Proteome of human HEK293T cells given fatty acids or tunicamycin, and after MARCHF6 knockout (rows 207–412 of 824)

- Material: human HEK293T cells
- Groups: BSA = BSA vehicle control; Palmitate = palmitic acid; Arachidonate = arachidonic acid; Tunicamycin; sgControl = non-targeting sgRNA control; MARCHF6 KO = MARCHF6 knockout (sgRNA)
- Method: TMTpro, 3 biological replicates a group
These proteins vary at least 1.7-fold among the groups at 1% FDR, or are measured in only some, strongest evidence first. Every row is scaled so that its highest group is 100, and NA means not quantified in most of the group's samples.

Symbol	Accession	Protein name	BSA	Palmitate	Arachidonate	Tunicamycin	sgControl	MARCHF6 KO
RIC8A	Q9NPQ8	Chaperone Ric-8A	34	30	39	58	100	96
MAP2K7	O14733	Dual specificity mitogen-activated protein kinase kinase 7	49	49	50	60	100	86
PLSCR1	H7C5I5	Phospholipid scramblase	53	100	60	34	41	26
RPA3	B5MC59	Replication protein A 14 kDa subunit	45	47	58	58	93	100
PODXL	O00592	Podocalyxin	67	83	49	90	100	48
GMPS	P49915	GMP synthase [glutamine-hydrolyzing]	48	54	42	57	100	93
GPI	A0A0J9YYH3	Glucose-6-phosphate isomerase	49	100	44	54	71	60
LDLRAP1	Q5SW96	Low density lipoprotein receptor adapter protein 1	44	45	47	61	100	80
DEK	P35659	Protein DEK	64	100	51	59	46	38
RCC2	Q9P258	Protein RCC2	61	100	65	68	60	46
PSMB6	P28072	Proteasome subunit beta type-6	96	98	100	82	47	54
SERBP1	Q8NC51	SERPINE1 mRNA-binding protein 1	100	83	78	76	48	64
HMGA1	P17096	High mobility group protein HMG-I/HMG-Y	63	100	61	68	62	45
GLG1	Q92896	Golgi apparatus protein 1	54	100	58	47	59	77
CD81	E9PRJ8	Tetraspanin	53	100	60	60	41	58
POGLUT2	Q6UW63	Protein O-glucosyltransferase 2	100	53	95	96	83	92
ERP29	P30040	Endoplasmic reticulum resident protein 29	99	51	100	96	87	93
TMEM14C	Q9P0S9	Transmembrane protein 14C	95	76	97	100	49	57
SEC24C	P53992	Protein transport protein Sec24C	57	100	47	46	57	75
DVL2	O14641	Segment polarity protein dishevelled homolog DVL-2	44	46	56	56	100	86
NUP107	P57740	Nuclear pore complex protein Nup107	64	52	75	71	94	100
RIOK1	Q9BRS2	Serine/threonine-protein kinase RIO1	51	61	46	59	100	87
POGLUT3	Q7Z4H8	Protein O-glucosyltransferase 3	100	51	99	97	84	90
GATAD2A	Q86YP4	Transcriptional repressor p66-alpha	38	51	45	44	95	100
APEX1	P27695	DNA repair nuclease/redox regulator APEX1	82	100	68	85	50	48
FAM3C	Q92520	Protein FAM3C	54	100	60	49	64	90
TRIM41	H0Y9T3	E3 ubiquitin-protein ligase TRIM41	68	100	70	67	63	42
SLC30A6	B5MCR8	Solute carrier family 30 (Zinc transporter), member 6, isoform CRA_b	45	100	48	46	44	58
PSMA2	P25787	Proteasome subunit alpha type-2	66	100	70	68	47	44
SUMF2	Q8NBJ7	Inactive C-alpha-formylglycine-generating enzyme 2	100	50	99	94	79	87
TCF7	H0YBC8	Transcription factor 7	69	100	61	62	61	42
RPS29	P62273	Small ribosomal subunit protein uS14	100	66	68	70	40	53
FOXC1	Q12948	Forkhead box protein C1	66	100	66	54	64	42
PCBP2	F8VZX2	Poly(rC)-binding protein 2	51	50	57	63	100	99
ATXN10	Q9UBB4	Ataxin-10	49	48	60	51	95	100
SEMA4C	Q9C0C4	Semaphorin-4C	80	80	54	100	99	54
ABCF3	Q9NUQ8	ATP-binding cassette sub-family F member 3	39	55	49	59	100	94
DYNC2H1	Q8NCM8	Cytoplasmic dynein 2 heavy chain 1	48	100	73	59	50	42
BCCIP	Q9P287	BRCA2 and CDKN1A-interacting protein	47	52	45	51	100	90
GOSR1	G5E9T8	Golgi SNAP receptor complex member 1	55	100	59	51	62	81
GEMIN4	I3L2C7	Gem-associated protein 4	66	54	74	70	100	89
PTPN13	Q12923	Tyrosine-protein phosphatase non-receptor type 13	46	100	59	54	55	49
MAGED2	Q9UNF1	Melanoma-associated antigen D2	61	52	77	61	100	100
RPS15A	P62244	Small ribosomal subunit protein uS8	100	62	78	74	44	67
HAUS8	Q9BT25	HAUS augmin-like complex subunit 8	50	49	54	54	93	100
GEMIN6	B8ZZ85	Gem (Nuclear organelle) associated protein 6, isoform CRA_b	54	51	64	59	100	98
BLZF1	Q9H2G9	Golgin-45	39	100	47	37	46	53
GANAB	Q14697	Neutral alpha-glucosidase AB	100	53	96	95	83	92
MINPP1	Q9UNW1	Multiple inositol polyphosphate phosphatase 1	99	53	98	100	90	95
PTTG1IP	P53801	Pituitary tumor-transforming gene 1 protein-interacting protein	91	81	56	100	83	47
VCAN	P13611	Versican core protein	60	100	67	68	53	45
SLC1A3	P43003	Excitatory amino acid transporter 1	79	87	53	100	83	53
PRDM9	Q9NQV7	Histone-lysine N-methyltransferase PRDM9	54	100	51	30	19	37
GUSB	P08236	Beta-glucuronidase	99	53	100	90	80	83
RAB11A	P62491	Ras-related protein Rab-11A	81	85	60	96	100	53
PSMF1	Q5QPM7	Proteasome inhibitor PI31 subunit	46	50	72	54	100	88
LANCL1	O43813	Glutathione S-transferase LANCL1	70	100	79	74	69	49
MANF	P55145	Mesencephalic astrocyte-derived neurotrophic factor	100	47	98	90	71	89
UCHL1	P09936	Ubiquitin carboxyl-terminal hydrolase isozyme L1	43	100	38	46	68	52
CCT3	P49368	T-complex protein 1 subunit gamma	50	49	56	57	100	87
MOB1B	Q7L9L4	MOB kinase activator 1B	50	58	63	53	97	100
RBM3	P98179	RNA-binding protein 3	92	100	74	76	50	56
SLC7A1	P30825	High affinity cationic amino acid transporter 1	67	100	72	65	54	51
MYDGF	Q969H8	Myeloid-derived growth factor	100	51	99	95	83	86
MAP1LC3B	Q9GZQ8	Microtubule-associated protein 1 light chain 3 beta	51	100	47	55	58	52
HYOU1	Q9Y4L1	Hypoxia up-regulated protein 1	100	52	100	96	86	91
PDIA6	Q15084	Protein disulfide-isomerase A6	100	50	99	94	82	88
SLC35B2	Q8TB61	Adenosine 3'-phospho 5'-phosphosulfate transporter 1	38	100	42	39	51	73
NELFCD	X6RLT1	Negative elongation factor C/D	55	50	64	63	93	100
THYN1	Q9P016	Thymocyte nuclear protein 1	68	100	67	72	64	51
RPS19BP1	Q86WX3	Active regulator of SIRT1	100	54	34	40	67	53
PPIL4	Q8WUA2	Peptidyl-prolyl cis-trans isomerase-like 4	52	100	65	65	63	43
SYPL2	Q5VXT5	Synaptophysin-like protein 2	80	100	58	89	80	47
TRAPPC14	Q8WVR3	Trafficking protein particle complex subunit 14	69	100	77	76	71	47
FKBP10	Q96AY3	Peptidyl-prolyl cis-trans isomerase FKBP10	100	54	97	91	77	82
RPA1	P27694	Replication protein A 70 kDa DNA-binding subunit	58	53	69	60	100	97
MRC2	Q9UBG0	C-type mannose receptor 2	95	100	68	96	82	54
SLC38A2	Q96QD8	Sodium-coupled neutral amino acid symporter 2	56	100	61	59	53	48
MID1	O15344	E3 ubiquitin-protein ligase Midline-1	59	100	75	72	58	46
PIAS1	O75925	E3 SUMO-protein ligase PIAS1	64	100	59	63	66	45
IK	Q13123	Protein Red	46	100	71	61	54	51
CSNK1G1	A0A0U1RQY7	Casein kinase I isoform gamma-1	79	83	52	100	98	46
RASEF	Q8IZ41	Ras and EF-hand domain-containing protein	93	100	52	92	91	40
CALR	P27797	Calreticulin	100	49	98	97	85	95
DDX20	Q9UHI6	Probable ATP-dependent RNA helicase DDX20	58	54	69	62	100	90
SPECC1	Q5M775	Cytospin-B	83	75	45	100	81	56
GFOD1	Q9NXC2	Glucose-fructose oxidoreductase domain-containing protein 1	70	100	63	70	77	50
DRG1	Q9Y295	Developmentally-regulated GTP-binding protein 1	100	92	94	89	54	67
CD47	Q08722	Leukocyte surface antigen CD47	84	74	59	100	85	52
PPP4R2	Q9NY27	Serine/threonine-protein phosphatase 4 regulatory subunit 2	79	100	61	62	43	39
HIP1R	O75146	Huntingtin-interacting protein 1-related protein	46	46	55	53	100	97
GLO1	Q04760	Lactoylglutathione lyase	53	100	51	59	72	74
NELFB	Q8WX92	Negative elongation factor B	52	55	61	61	100	99
RECQL5	O94762	ATP-dependent DNA helicase Q5	58	100	61	66	62	48
STEAP3	Q658P3	Metalloreductase STEAP3	71	100	59	77	72	51
DAGLB	Q8NCG7	Diacylglycerol lipase-beta	52	100	71	61	68	67
QARS	A0A1B0GVU9	Glutamine--tRNA ligase	49	49	94	53	100	94
H2AC25	Q7L7L0	Histone H2A type 3	55	53	94	54	100	99
GPR107	G5E994	G protein-coupled receptor 107, isoform CRA_c	55	100	51	52	64	68
ZNF207	X6R4W8	BUB3-interacting and GLEBS motif-containing protein ZNF207	73	100	63	80	43	43
FEN1	P39748	Flap endonuclease 1	48	60	52	62	100	95
LUC7L	Q9NQ29	Putative RNA-binding protein Luc7-like 1	48	100	63	58	53	45
MAP2K3	P46734	Dual specificity mitogen-activated protein kinase kinase 3	50	58	50	53	100	92
HSP90B1	P14625	Endoplasmin	100	52	97	95	85	90
DNAJC7	Q99615	DnaJ homolog subfamily C member 7	52	49	100	51	71	99
COLGALT1	Q8NBJ5	Procollagen galactosyltransferase 1	100	52	99	99	93	96
HEXIM1	O94992	Protein HEXIM1	50	100	60	60	59	41
ADAMTS1	Q9UHI8	A disintegrin and metalloproteinase with thrombospondin motifs 1	48	100	58	44	58	71
PRRC1	Q96M27	Protein PRRC1	57	100	47	49	48	53
ARRB2	P32121	Beta-arrestin-2	61	100	79	73	58	49
DNTTIP1	Q9H147	Deoxynucleotidyltransferase terminal-interacting protein 1	71	100	53	68	74	42
PARD6B	Q9BYG5	Partitioning defective 6 homolog beta	53	100	75	61	56	44
NENF	Q9UMX5	Neudesin	99	51	100	92	85	94
RABAC1	Q9UI14	Prenylated Rab acceptor protein 1	54	100	53	51	45	53
FKBP7	Q9Y680	Peptidyl-prolyl cis-trans isomerase FKBP7	98	53	100	95	81	89
HAT1	O14929	Histone acetyltransferase type B catalytic subunit	48	48	53	56	100	89
PARVA	J3KNQ4	Alpha-parvin	50	50	59	58	100	92
OSBPL11	Q9BXB4	Oxysterol-binding protein-related protein 11	79	100	50	73	80	56
SPTBN1	Q01082	Spectrin beta chain, non-erythrocytic 1	56	100	54	59	79	72
OSBPL9	Q96SU4	Oxysterol-binding protein-related protein 9	84	100	50	71	65	54
GABARAPL2	P60520	Gamma-aminobutyric acid receptor-associated protein-like 2	51	100	55	58	65	66
SESN2	P58004	Sestrin-2	51	50	43	59	100	78
MAN1A2	O60476	Mannosyl-oligosaccharide 1,2-alpha-mannosidase IB	45	100	54	47	51	76
RAD23B	P54727	UV excision repair protein RAD23 homolog B	82	100	79	69	51	58
EXOC1	Q9NV70	Exocyst complex component 1	52	54	60	58	100	86
NFYA	P23511	Nuclear transcription factor Y subunit alpha	62	100	60	62	74	50
AP1B1	Q10567	AP-1 complex subunit beta-1	58	100	69	61	74	56
SLC20A2	Q08357	Sodium-dependent phosphate transporter 2	53	100	63	61	64	51
GOLM1	Q8NBJ4	Golgi membrane protein 1	53	100	61	50	66	85
RALGAPA2	Q2PPJ7	Ral GTPase-activating protein subunit alpha-2	73	100	64	77	78	56
YIPF3	Q9GZM5	Protein YIPF3	53	100	57	50	62	68
FASN	P49327	Fatty acid synthase	52	59	50	56	100	91
NSRP1	Q9H0G5	Nuclear speckle splicing regulatory protein 1	60	100	65	74	65	45
U2AF1	Q01081	Splicing factor U2AF 35 kDa subunit	44	100	60	57	46	42
RPS25	P62851	Small ribosomal subunit protein eS25	100	71	74	73	47	64
TMED4	Q7Z7H5	Transmembrane emp24 domain-containing protein 4	57	100	54	59	69	67
VAT1	Q99536	Synaptic vesicle membrane protein VAT-1 homolog	62	79	100	64	53	55
OXSR1	O95747	Serine/threonine-protein kinase OSR1	51	56	62	59	95	100
WBP11	Q9Y2W2	WW domain-binding protein 11	43	100	63	57	43	35
PCM1	Q15154	Pericentriolar material 1 protein	53	89	63	64	100	75
ERCC6L	B5MDQ0	DNA excision repair protein ERCC-6-like	39	43	59	49	100	97
RPS13	P62277	Small ribosomal subunit protein uS15	100	71	79	76	49	70
RPS11	P62280	Small ribosomal subunit protein uS17	100	75	82	79	50	67
SDF4	Q9BRK5	45 kDa calcium-binding protein	53	100	64	52	58	79
RPS12	P25398	Small ribosomal subunit protein eS12	100	72	73	73	49	63
SMU1	Q2TAY7	WD40 repeat-containing protein SMU1	50	100	77	63	54	56
HLTF	Q14527	Helicase-like transcription factor	54	100	58	61	64	50
PLOD1	Q02809	Procollagen-lysine,2-oxoglutarate 5-dioxygenase 1	100	54	97	98	88	96
RPAP2	Q8IXW5	Putative RNA polymerase II subunit B1 CTD phosphatase RPAP2	61	48	57	62	100	95
RAP2B	P61225	Ras-related protein Rap-2b	77	81	59	100	93	55
ABHD5	Q8WTS1	1-acylglycerol-3-phosphate O-acyltransferase ABHD5	51	47	57	36	50	100
ORMDL2	F8VXD5	ORM1-like protein 2	56	38	70	62	55	100
SCAMP1	O15126	Secretory carrier-associated membrane protein 1	88	100	75	98	96	56
M6PR	P20645	Cation-dependent mannose-6-phosphate receptor	57	100	84	62	59	57
AP2S1	M0R0N4	AP complex subunit sigma	54	100	56	51	76	60
SDK2	Q58EX2	Protein sidekick-2	87	83	62	100	75	57
VPS26A	O75436	Vacuolar protein sorting-associated protein 26A	59	100	64	57	58	48
SLC1A5	Q15758	Neutral amino acid transporter B(0)	60	100	51	61	62	53
JAM3	Q9BX67	Junctional adhesion molecule C	82	91	65	100	91	54
DHCR24	A0A0A0MTI1	Delta(24)-sterol reductase	75	53	71	77	69	100
KRIT1	O00522	Krev interaction trapped protein 1	84	90	62	100	94	57
BUB1	O43683	Mitotic checkpoint serine/threonine-protein kinase BUB1	46	51	100	54	83	83
ARID3A	Q99856	AT-rich interactive domain-containing protein 3A	67	56	52	55	100	93
FANCI	Q9NVI1	Fanconi anemia group I protein	54	59	61	54	100	89
ATG2A	Q2TAZ0	Autophagy-related protein 2 homolog A	48	72	100	46	85	76
HAUS7	Q99871	HAUS augmin-like complex subunit 7	57	53	65	62	100	96
USP24	Q9UPU5	Ubiquitin carboxyl-terminal hydrolase 24	48	59	59	55	100	89
CDNF	Q49AH0	Cerebral dopamine neurotrophic factor	94	50	100	91	71	82
EEF1D	P29692	Elongation factor 1-delta	100	80	100	97	55	72
TMEM168	Q9H0V1	Transmembrane protein 168	44	100	51	48	52	53
MIF	P14174	Macrophage migration inhibitory factor	52	100	51	55	74	71
MESD	Q14696	LRP chaperone MESD	99	56	100	93	85	90
KHNYN	O15037	Protein KHNYN	72	48	73	74	100	89
IPO9	Q96P70	Importin-9	55	47	55	60	100	99
SLC3A2	F5GZS6	4F2 cell-surface antigen heavy chain	62	100	61	67	60	53
PDIA4	P13667	Protein disulfide-isomerase A4	97	52	100	97	83	89
DNAJC13	O75165	DnaJ homolog subfamily C member 13	64	97	100	65	66	57
TSPAN3	O60637	Tetraspanin-3	67	100	72	59	74	48
PLA2G4A	P47712	Cytosolic phospholipase A2	63	56	100	55	57	71
ZNRD2	O60232	Protein ZNRD2	62	100	71	69	62	55
ARGLU1	Q9NWB6	Arginine and glutamate-rich protein 1	70	100	69	83	70	51
MOB3A	Q96BX8	MOB kinase activator 3A	64	54	71	69	100	92
GOLM2	Q6P4E1	Protein GOLM2	53	100	65	54	64	87
RAB11FIP5	A0A1B0GTL5	Rab11 family-interacting protein 5	69	100	61	70	80	50
UBIAD1	Q9Y5Z9	UbiA prenyltransferase domain-containing protein 1	50	100	60	36	50	53
GEN1	Q17RS7	Flap endonuclease GEN homolog 1	60	100	73	70	67	51
MEAF6	Q9HAF1	Chromatin modification-related protein MEAF6	62	100	59	64	76	54
FKBP2	P26885	Peptidyl-prolyl cis-trans isomerase FKBP2	100	55	100	96	83	91
TMEM63A	O94886	Mechanosensitive cation channel TMEM63A	74	87	70	98	100	49
DIAPH1	O60610	Protein diaphanous homolog 1	52	56	60	57	100	90
CSTF3	Q12996	Cleavage stimulation factor subunit 3	47	57	59	57	100	88
PYM1	Q9BRP8	Partner of Y14 and mago	100	72	77	76	51	61
BPNT2	Q9NX62	Golgi-resident adenosine 3',5'-bisphosphate 3'-phosphatase	57	100	69	54	64	86
TXNDC12	O95881	Thioredoxin domain-containing protein 12	100	56	99	93	80	88
MSN	P26038	Moesin	51	100	53	57	50	42
SLC39A8	Q9C0K1	Metal cation symporter ZIP8	88	79	60	100	89	53
CCT7	Q99832	T-complex protein 1 subunit eta	46	56	50	55	100	89
GPATCH8	Q9UKJ3	G patch domain-containing protein 8	100	53	95	98	85	98
PDCD6IP	Q8WUM4	Programmed cell death 6-interacting protein	53	62	71	56	100	97
SLC7A11	Q9UPY5	Cystine/glutamate transporter	93	100	73	90	63	55
PSTPIP2	Q9H939	Proline-serine-threonine phosphatase-interacting protein 2	48	100	55	48	71	91
PPFIA1	Q13136	Liprin-alpha-1	53	71	55	62	97	100
PHGDH	O43175	D-3-phosphoglycerate dehydrogenase	51	52	61	55	100	89
ZBTB7A	O95365	Zinc finger and BTB domain-containing protein 7A	79	100	60	69	63	47
RAB11FIP4	Q86YS3	Rab11 family-interacting protein 4	97	92	65	100	72	53
RPS3	P23396	Small ribosomal subunit protein uS3	100	75	79	80	53	69